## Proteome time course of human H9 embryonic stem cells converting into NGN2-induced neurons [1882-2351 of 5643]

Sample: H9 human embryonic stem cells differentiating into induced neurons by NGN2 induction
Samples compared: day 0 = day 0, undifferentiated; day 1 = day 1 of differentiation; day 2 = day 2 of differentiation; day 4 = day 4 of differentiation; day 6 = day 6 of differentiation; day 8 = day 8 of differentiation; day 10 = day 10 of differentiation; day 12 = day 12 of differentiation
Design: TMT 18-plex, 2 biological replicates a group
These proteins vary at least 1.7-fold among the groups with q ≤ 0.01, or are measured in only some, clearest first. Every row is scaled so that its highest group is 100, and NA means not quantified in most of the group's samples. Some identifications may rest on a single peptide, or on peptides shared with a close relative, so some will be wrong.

Symbol,day 0,day 1,day 2,day 4,day 6,day 8,day 10,day 12
SERPINB8,30,42,31,37,53,82,94,100
MAP1LC3B,33,27,25,28,52,51,64,100
HSD17B4,100,87,74,39,39,38,38,34
DENND4A,30,55,80,89,85,100,88,87
WRNIP1,31,40,81,100,91,93,85,90
KANK2,64,66,100,78,72,59,40,29
RPUSD4,100,75,68,56,42,38,30,30
CIP2A,85,91,100,67,64,39,32,30
MVD,100,78,66,37,30,39,41,36
FGD5,100,99,85,49,33,35,32,27
NUDT5,100,35,33,28,27,61,48,41
MICAL1,29,32,80,80,78,99,99,100
UCHL1,100,52,39,26,20,39,77,34
DUSP16,100,42,30,37,38,42,46,54
CKMT2,86,100,86,73,46,32,25,36
PUS7,100,62,45,40,38,38,37,32
GDF11,31,29,31,55,66,97,94,100
ZBTB22,31,20,42,48,59,81,100,100
MAP4K3,100,69,49,41,41,29,31,35
CCDC186,53,100,63,40,38,29,25,44
MYSM1,100,63,51,43,36,30,30,29
ZNF845,100,68,45,34,32,28,29,28
JADE1,100,42,27,24,24,34,25,22
ZNF680,80,100,43,38,28,29,22,23
SSBP3,20,23,38,34,51,89,100,91
ERCC4,33,42,60,83,93,92,94,100
FASTKD3,100,93,81,74,62,44,38,31
DENND4C,73,73,80,100,77,56,40,32
EEF1AKMT1,14,39,46,59,52,100,92,79
POLE2,100,80,76,54,44,37,34,30
LTBP1,36,50,53,77,100,32,19,33
RUNX1T1,32,25,42,85,100,83,77,83
RELA,32,33,37,55,74,97,100,95
ACYP1,30,31,42,64,81,84,93,100
TERF2IP,31,31,40,52,64,84,100,93
PLA2G6,22,25,52,66,73,79,94,100
CHMP2B,100,91,58,36,33,31,34,35
RAB22A,29,29,33,46,60,74,93,100
MIPEP,100,70,59,57,47,40,37,32
TIGD1,25,28,26,48,58,88,97,100
USP1,74,100,80,52,56,33,36,37
TMTC4,23,26,33,47,60,79,100,96
KLC2,35,34,42,41,51,74,92,100
ORC3,63,100,85,67,58,31,22,47
ARB2A,34,42,53,96,100,90,92,93
HMGCR,50,100,42,27,25,36,34,43
WASHC3,29,50,67,75,78,86,98,100
RFXANK,30,44,35,44,62,100,92,68
OCC1,25,62,65,98,100,75,83,86
WDR12,100,92,70,44,36,32,29,30
FOXA3,100,98,45,17,16,22,20,17
MACROH2A2,25,32,35,38,52,100,84,85
DAG1,100,55,61,68,54,34,33,33
MTFR2,91,100,59,28,30,19,23,20
MORF4L1,100,53,41,29,25,29,32,26
ARMCX1,100,73,38,33,30,38,44,41
METAP2,100,92,61,43,33,44,46,49
KIAA0513,10,62,100,70,43,54,53,42
PTPRJ,100,45,44,40,40,38,35,32
RAB5B,33,45,53,61,70,94,99,100
STAT3,100,79,71,82,59,50,44,32
LDLR,100,71,25,18,20,46,48,47
ZYX,100,85,73,54,39,44,39,34
SSBP4,25,37,61,86,94,84,94,100
ZNF281,100,59,39,35,36,31,28,28
AGPAT1,36,33,37,48,60,84,95,100
SLC29A1,100,87,58,36,27,37,38,37
TFB2M,100,88,70,66,50,41,38,33
CACNB3,22,32,41,28,58,73,90,100
SURF6,100,72,50,57,47,33,31,34
SLC27A6,92,100,77,51,31,33,26,21
ESD,32,47,56,70,79,83,89,100
ANO6,30,78,100,83,78,59,64,69
LRRC59,100,40,31,34,49,18,20,25
CLSTN3,26,100,38,22,25,36,42,43
NCOA1,32,72,97,100,93,84,77,83
CEP78,34,100,68,56,51,39,33,32
FGFRL1,32,37,45,48,76,76,100,100
RCC2,100,68,49,37,36,36,33,34
GRPEL2,100,97,71,49,44,40,42,32
CLU,100,57,39,40,44,21,25,23
FPGT,32,55,85,100,86,81,77,77
AP2A2,33,42,63,72,72,77,90,100
EPDR1,20,33,36,43,43,100,85,90
DDR1,100,42,20,33,26,27,31,25
PTPRG,100,68,65,49,45,35,33,34
CHAF1A,100,69,48,33,30,25,26,28
IAH1,33,26,35,51,61,84,93,100
COL22A1,50,72,100,47,38,30,26,25
PLXNA1,31,43,48,38,56,66,73,100
GPC3,100,62,49,30,21,21,22,24
ETV6,100,48,32,35,38,38,39,36
STAM,32,44,55,60,67,75,82,100
COQ7,33,44,57,76,86,92,100,94
TMEM39A,100,83,67,46,36,25,18,16
FAM131B,54,37,31,34,58,77,87,100
SNX4,32,41,49,56,64,93,100,98
PLEKHG5,41,93,100,49,42,41,34,30
CCDC85C,25,78,100,57,61,59,56,56
DERA,34,45,82,97,98,100,99,92
AAAS,100,69,66,45,40,33,30,26
TSPAN6,70,100,92,52,74,33,33,28
CCDC50,27,45,50,61,72,83,89,100
BCS1L,34,39,49,69,81,98,95,100
EDIL3,44,30,29,52,61,48,75,100
SEC11C,26,64,88,84,82,89,100,90
CUL5,30,39,52,66,77,83,100,94
ZNF836,100,50,19,14,17,21,19,24
LRFN4,76,39,30,37,51,93,100,89
RBL1,100,73,62,80,74,47,40,31
QDPR,32,33,50,73,73,92,100,93
RFWD3,100,95,55,40,40,33,30,30
ERICH1,100,42,40,43,42,28,30,32
RESF1,100,41,33,35,37,30,28,27
ALDH4A1,34,42,65,84,80,91,100,88
NECAP2,98,98,100,89,79,61,45,33
CES3,24,38,69,100,69,42,32,18
OSBPL7,24,41,51,83,88,85,92,100
CCNL2,100,66,51,42,43,27,31,42
WDR74,100,58,36,35,31,29,27,30
UQCRB,25,16,21,22,20,70,100,31
OSBPL8,36,40,37,33,56,56,80,100
APRT,100,86,82,85,61,47,36,33
GM2A,29,42,63,73,79,88,98,100
MFSD3,100,93,76,44,31,31,33,30
CAPN5,33,41,61,100,83,78,81,73
CHTF8,100,84,78,63,52,43,39,31
HMGA1,100,89,57,36,26,44,34,33
TTLL1,29,30,35,45,63,86,93,100
ADAM9,28,79,100,89,85,84,83,44
BRSK2,30,33,45,54,78,73,80,100
LOXL2,52,62,100,71,48,50,42,29
CYB5R2,100,67,53,42,25,25,27,29
CCDC86,100,97,58,43,30,35,29,30
APBA1,20,21,32,26,44,84,93,100
IPMK,100,55,44,44,39,37,35,30
RAD51AP1,100,99,67,38,35,27,27,26
DOCK9,87,100,97,74,54,31,28,29
MTFR1L,35,36,48,77,80,88,93,100
GPBP1,100,70,58,51,48,34,35,33
ATP8A2,32,37,49,38,37,54,84,100
KLHDC4,100,58,46,51,51,28,35,39
CASK,34,43,56,75,78,75,88,100
DGCR6,17,100,94,51,40,27,23,31
DDX55,100,55,41,41,42,27,25,27
LGMN,62,80,100,88,53,36,37,34
PRPF38B,100,34,21,31,54,30,34,36
GUF1,80,52,55,100,92,28,32,35
AK6,100,79,63,47,37,34,32,32
LOXL3,35,28,70,65,72,84,96,100
GNB2,34,44,51,61,64,83,93,100
MT-CO2,29,43,45,57,69,90,94,100
PRKAR2A,31,40,48,58,71,79,90,100
KATNA1,95,88,100,70,53,39,37,34
NES,33,100,83,55,53,61,52,42
MAP4K2,100,84,85,63,46,39,36,29
FUOM,92,95,100,94,56,36,28,25
NUFIP1,100,67,43,41,38,31,31,30
TOLLIP,34,49,62,80,82,93,100,97
FBL,100,37,27,19,17,21,24,19
CAST,26,57,83,100,99,50,33,63
TTLL12,100,87,73,52,36,40,35,33
SDAD1,100,58,43,43,38,26,24,27
ENDOD1,26,30,38,57,60,69,84,100
OTUD7A,29,40,60,71,72,67,77,100
CEP170,41,35,35,40,58,82,91,100
RP2,36,36,40,45,58,82,100,94
CC2D1A,100,71,70,47,39,29,38,43
SERPINH1,100,86,68,48,45,46,35,29
PITPNC1,100,52,36,24,29,37,42,46
GGH,32,40,64,88,100,70,73,91
DES,40,35,28,37,73,94,100,89
SKP2,87,100,98,68,69,50,42,35
CAPN1,100,88,85,73,59,32,27,34
ATM,33,54,79,100,90,76,67,59
PON2,21,57,71,89,100,33,25,65
RIPK2,100,85,61,52,44,41,37,31
NR2F6,40,32,40,77,81,75,100,92
SLC9A1,33,71,97,100,90,64,57,67
KIAA1549,36,37,43,53,77,89,92,100
THEM4,34,44,52,59,71,88,100,84
POLR1A,100,50,40,49,45,30,30,34
ELFN1,34,56,75,100,100,87,81,75
ZNF483,100,28,19,19,15,14,18,19
SAPCD2,100,53,59,40,44,30,27,26
UNC45A,96,100,89,64,54,54,44,35
RFX2,21,28,55,70,100,81,83,79
ABHD2,26,43,33,49,37,100,76,71
TBCB,36,36,42,54,68,84,100,100
LITAF,100,66,38,29,52,22,31,35
WDR37,29,33,39,65,70,86,92,100
R3HDM4,100,42,45,38,48,28,26,33
ABCB1,30,93,99,80,72,78,100,95
PLGRKT,21,35,44,71,89,65,68,100
PELI2,34,59,80,86,86,92,92,100
TPST1,32,62,75,94,100,97,87,94
ZFC3H1,100,69,62,67,53,33,34,41
FRMD8,100,81,82,70,46,35,28,24
PTS,28,44,54,53,49,67,89,100
COMMD3,16,31,59,97,100,82,77,85
CUL9,34,44,67,77,82,100,90,80
SUGCT,35,34,43,86,94,100,95,83
MANF,33,26,31,24,22,61,100,35
REST,100,91,53,42,34,27,23,20
IFI27L2,31,52,70,77,77,93,100,76
RIOX1,100,69,65,56,48,40,35,34
OSBPL5,33,100,92,53,50,41,42,46
PAPSS2,100,80,52,55,39,29,25,25
RYR2,41,51,59,18,18,48,84,100
NHERF1,100,57,52,44,35,37,38,34
GRWD1,100,64,57,52,39,39,37,32
SPART,50,82,58,76,100,34,22,56
ABCF2,100,69,55,45,43,34,40,43
WWC3,60,72,100,92,82,55,44,34
CEP152,29,100,78,45,42,23,20,34
MTA3,100,72,46,47,42,34,30,28
RIOK1,100,48,32,29,32,21,25,27
SOS1,36,38,44,68,82,95,100,100
SRR,25,28,39,75,77,100,94,96
MIER1,87,99,100,85,65,46,39,36
KCMF1,100,41,30,26,21,37,31,26
LPP,100,89,73,67,55,48,37,31
RIOK3,29,67,60,63,61,100,77,88
CLTB,27,48,66,87,93,95,92,100
RPS19BP1,100,47,36,29,19,36,38,18
ARPIN,27,33,71,93,100,87,73,75
ALKBH1,100,33,29,24,14,78,86,22
RSL24D1,100,59,38,33,31,27,26,27
BMS1,100,76,65,63,57,27,24,42
OFD1,100,71,40,52,47,39,37,35
ANK3,100,90,62,42,36,38,36,47
SLC25A46,31,38,42,63,68,80,86,100
GUK1,31,27,36,67,71,89,99,100
B3GLCT,32,38,50,63,85,100,96,79
ORC2,100,75,58,46,39,38,35,37
CTBP1,30,36,38,48,56,83,90,100
WDR36,100,55,50,44,38,30,30,30
EPHB4,100,64,58,50,44,34,29,25
MCC,33,60,100,76,64,71,71,74
SMAP2,26,39,49,62,62,84,94,100
SINHCAF,100,40,38,40,41,26,29,29
EIF5,100,52,39,33,44,47,51,47
G3BP1,100,84,67,48,44,41,38,35
RPS6KA2,37,38,36,42,62,79,91,100
C8orf33,100,67,54,55,46,32,30,29
SLC25A14,27,32,32,51,64,88,99,100
SLC4A7,100,65,57,46,47,32,34,39
ULK3,32,32,44,64,78,96,100,91
EBNA1BP2,100,80,64,54,49,31,24,40
SNX19,34,45,52,57,67,88,100,85
COQ8A,35,46,74,75,72,76,96,100
FHDC1,80,49,33,44,61,71,73,100
C11orf54,30,32,37,64,68,100,94,90
DENND5B,29,30,44,68,100,69,69,80
PACS1,44,36,39,58,72,88,95,100
COX7A2,34,42,46,58,70,84,93,100
IQSEC2,52,37,31,29,35,60,84,100
ZHX1,25,28,35,72,79,92,98,100
CD200,100,56,39,26,30,41,54,59
CLN5,27,31,45,91,96,89,100,98
DHDDS,100,76,52,37,32,31,23,24
RFC1,100,66,52,42,41,29,32,34
TMLHE,33,37,43,63,85,97,100,90
LIN28B,57,45,34,45,66,94,100,90
DCAF6,34,42,48,70,76,84,91,100
SNRK,34,44,44,44,68,85,91,100
ADSS2,100,91,68,46,41,40,37,34
VHL,30,100,98,71,71,79,79,67
FCGRT,78,94,100,52,43,44,35,31
MED22,40,32,25,37,57,94,95,100
DNAJC2,100,68,49,51,47,34,33,32
FARP1,35,48,61,96,98,73,86,100
HYCC2,23,35,48,60,58,72,85,100
DDB2,43,32,70,100,61,57,49,38
ROR1,100,39,32,36,57,50,57,48
KAT7,100,68,43,33,32,54,46,42
FGGY,37,44,59,97,98,99,100,96
DNAJA3,100,66,57,53,43,36,35,36
TCP11L1,28,28,39,50,51,90,100,81
TBC1D4,100,68,62,48,44,46,42,34
NUP210,100,65,71,64,63,43,41,34
MYO1E,100,92,64,42,37,42,39,37
INF2,61,73,100,67,48,39,38,35
TUT1,100,75,57,49,46,38,38,33
DTNA,100,52,39,34,30,27,24,24
MICAL3,34,41,64,61,66,73,81,100
MTMR7,41,46,37,28,39,48,71,100
FAM118A,38,35,40,65,71,89,100,84
PCDHA4,46,32,34,53,55,59,80,100
OGFRL1,26,100,95,74,85,57,49,40
DVL2,53,31,32,42,50,77,100,52
PORCN,23,46,66,64,62,67,85,100
SQSTM1,100,67,48,33,34,30,32,33
CRYZL1,32,37,56,81,90,89,94,100
AIDA,21,62,63,71,68,59,59,100
MEGF10,100,41,35,31,24,37,38,21
PPP2R5A,100,89,80,58,43,45,38,33
NUDT19,24,38,50,64,81,100,92,99
APBA2,34,70,80,59,77,92,91,100
NFATC2IP,100,69,72,67,61,35,42,45
ABHD10,36,45,68,88,93,94,100,94
SLK,35,39,50,54,63,81,100,86
CHTF18,100,79,77,64,51,52,42,33
CDH24,24,30,50,43,63,100,89,86
PRKAR1B,100,47,30,28,30,28,29,28
FGD4,35,89,100,96,83,84,79,97
CKAP2,55,100,67,46,48,37,28,41
PTPDC1,31,49,53,61,73,86,94,100
KBTBD8,100,90,67,40,32,34,38,38
PUM3,100,80,50,49,40,32,30,36
DDX3X,100,66,59,52,54,34,38,43
PKP4,37,74,100,82,53,40,32,31
RPS15,59,100,75,69,72,34,25,52
CSDE1,100,72,55,37,33,49,51,37
ECM1,22,100,53,89,55,88,73,34
DDX11,100,87,68,49,46,37,35,36
ALG9,28,42,46,59,70,78,80,100
CPNE2,92,88,100,81,65,53,42,36
LPCAT1,75,100,83,46,42,36,31,43
DYNC1I2,37,35,37,43,52,73,85,100
SLC27A3,100,61,42,35,48,71,79,80
ADCY6,36,43,70,94,100,83,90,85
IRAK3,100,56,55,29,32,26,26,35
TTC8,42,35,42,74,86,95,100,99
FGF13,100,53,33,34,28,30,28,29
NOP10,100,35,28,28,29,20,29,33
DZIP3,100,67,62,39,32,31,30,35
ECPAS,100,71,52,41,38,38,36,36
ITGA1,57,84,100,99,97,60,46,34
ATP5MK,49,33,26,33,53,66,81,100
PPP1R13L,100,92,85,62,57,44,38,36
BPNT2,35,48,53,62,73,82,100,95
MB21D2,78,57,42,36,38,52,74,100
BRIX1,100,69,52,44,41,31,28,34
KDM1B,34,35,45,87,87,99,96,100
SLITRK5,28,66,79,100,94,87,76,57
ACTN1,38,100,98,72,57,48,41,36
ARID3A,32,41,66,100,78,70,75,92
LMO7,100,93,53,31,31,39,52,59
RRS1,100,63,44,45,40,31,30,30
SCML2,36,57,67,100,92,100,98,91
IDUA,37,32,43,61,81,100,96,94
HEMK2,37,45,62,97,98,100,98,92
CCDC18,42,100,33,88,28,25,19,22
HMGA2,100,86,57,51,38,45,23,26
NOCT,66,100,85,44,38,43,38,37
MYO1C,94,100,89,66,51,44,38,37
PALM2AKAP2,34,65,72,77,93,79,77,100
RAB4B,30,33,42,61,65,85,92,100
BPNT1,34,51,59,61,65,74,87,100
DCTN1,36,40,53,56,68,88,98,100
AMD1,94,100,68,35,37,50,46,40
EFHD2,29,61,87,71,69,100,95,80
AKR7A2,37,41,70,96,100,89,94,88
ELMOD2,36,41,51,57,72,93,97,100
ACTR1A,36,41,53,57,67,87,95,100
LARP4,100,80,59,41,36,39,36,33
ENTPD4,30,55,78,100,81,61,56,49
TTC39C,100,68,48,36,33,38,36,35
MAPK7,44,36,46,61,78,72,92,100
AURKAIP1,100,82,63,42,41,33,34,31
S100A11,76,42,30,30,40,61,90,100
EIF2AK4,100,60,52,54,47,41,38,35
HJURP,100,92,88,41,49,35,38,32
PTPN1,36,47,49,47,55,96,100,88
NAA50,100,65,54,49,40,40,38,33
PIK3CD,100,65,55,39,31,39,43,39
PCBD2,36,39,45,55,65,79,96,100
PPP1R3F,23,34,63,39,48,69,84,100
GNB3,33,47,51,60,67,76,87,100
GBA1,37,40,58,87,94,91,100,99
NVL,100,66,57,50,48,39,35,38
FOXK1,36,46,67,100,96,90,82,78
CDS2,36,39,41,52,62,79,96,100
ZBED6,34,49,62,100,90,57,54,50
RANGAP1,100,76,60,41,42,36,34,34
CYP27A1,78,100,69,33,37,66,75,88
DYNC1H1,46,34,38,41,49,81,100,89
FAM3C,100,90,75,57,46,43,44,37
GEMIN4,100,79,72,56,43,38,36,34
RCL1,100,59,49,48,43,30,30,32
HDHD2,39,38,46,59,72,93,98,100
RANBP2,100,62,49,49,50,34,30,34
SV2A,76,100,86,41,37,37,57,65
CUEDC1,36,30,43,57,74,93,92,100
GSTZ1,34,46,66,100,91,83,80,75
PRKAA1,44,43,38,49,71,86,96,100
FTSJ3,100,59,42,44,46,34,32,39
RBFA,55,100,71,39,39,30,29,29
SALL3,95,98,100,81,66,56,37,32
POLE,97,95,100,70,61,44,39,38
ETS1,100,57,58,44,58,27,21,46
MBOAT2,16,29,51,54,64,57,55,100
RPL32,100,37,31,22,17,35,36,20
TBL3,100,63,54,48,39,33,32,33
RTL8B,50,36,51,59,80,94,98,100
RECQL4,100,70,60,38,44,32,28,30
DHCR7,84,89,100,47,37,47,53,47
TACC2,32,43,60,47,66,58,60,100
WDR4,100,73,47,45,41,35,31,33
NID1,20,88,42,50,56,100,64,49
MEF2A,23,37,42,63,68,70,95,100
PYGM,35,39,38,37,40,62,81,100
HSPA9,100,65,56,45,38,36,35,33
KLC4,34,44,50,59,62,89,94,100
MICU3,29,45,46,46,55,70,92,100
MMP16,100,63,44,46,28,30,31,30
VWA1,74,38,33,66,81,83,100,93
LIMD1,77,91,100,59,44,43,38,32
PLCB4,34,30,41,56,79,61,87,100
PDSS2,100,75,81,80,67,47,46,36
CPVL,37,42,65,100,100,74,70,63
PLXND1,34,50,86,100,82,47,50,57
COL6A3,24,87,32,18,22,100,67,42
RCAN1,34,73,100,69,72,81,91,90
NUDT18,21,38,100,98,73,84,88,81
TMEM184C,14,51,51,71,100,45,41,75
RAB2B,41,44,43,38,55,86,94,100
MAN1A1,100,93,94,50,42,39,34,29
HMGCL,33,38,69,100,87,91,84,62
FSCN1,42,38,41,39,46,73,100,98
TOP2B,100,60,39,29,29,46,47,51
IGSF3,32,49,100,60,77,75,92,88
TMEM132A,36,85,90,50,70,100,86,77
KDM4C,33,56,100,98,77,69,59,56
OLFM2,100,43,29,35,32,28,29,34
MTMR10,65,100,98,61,46,44,40,36
PCDHB16,35,55,26,47,60,44,42,100
CAMSAP3,100,81,67,43,37,37,34,42
CENPQ,100,98,89,57,60,34,34,39
ATG4C,100,95,89,78,67,53,45,37
DEK,100,38,31,35,51,29,34,31
HECW1,66,38,40,38,60,77,90,100
TUBA1A,35,29,32,32,45,80,100,88
PI4K2B,87,100,91,52,43,43,38,32
ALDOA,100,91,73,49,37,44,44,40
ZNF114,100,62,43,33,40,37,35,33
EARS2,100,85,74,65,54,51,47,36
ASNS,64,100,55,35,34,53,44,47
DNAJC21,100,71,68,63,46,37,41,29
ZMYND19,100,85,52,40,42,46,39,35
RPL38,100,70,51,42,49,31,27,36
UNC13A,35,37,36,47,57,82,96,100
ZNF195,100,48,49,43,42,41,32,32
LIPG,28,100,60,60,70,37,43,47
GRSF1,100,73,66,56,43,46,42,35
CDK17,36,43,52,59,70,71,75,100
SCAF11,100,71,66,64,51,41,34,35
DCK,26,89,100,68,60,46,51,53
STK38,37,52,62,76,84,92,91,100
CDK5RAP1,100,90,76,52,40,39,38,29
TCERG1,100,40,30,46,61,20,23,34
PRTFDC1,30,40,54,100,79,93,77,71
SOAT1,31,67,100,73,85,69,76,77
RPL35,100,73,56,47,46,32,37,38
ARFGEF1,100,70,61,61,46,36,37,40
MSH6,100,78,61,47,46,39,39,37
CEP55,100,88,89,42,50,31,33,33
PEX26,100,63,52,39,40,35,36,28
NOM1,100,94,81,82,65,32,31,38
KNL1,82,89,100,56,58,38,43,41
ACTR10,32,42,53,56,58,87,97,100
PAN2,37,48,71,100,91,89,89,88
GGT7,35,44,72,63,71,80,89,100
OGA,40,40,40,72,81,94,98,100
FERRY3,37,44,55,77,77,87,94,100
PMVK,37,38,60,76,79,95,100,89
ARHGAP32,38,45,62,75,78,85,100,100
HCFC2,22,65,100,76,66,61,65,51
NACC1,100,71,52,48,46,37,38,35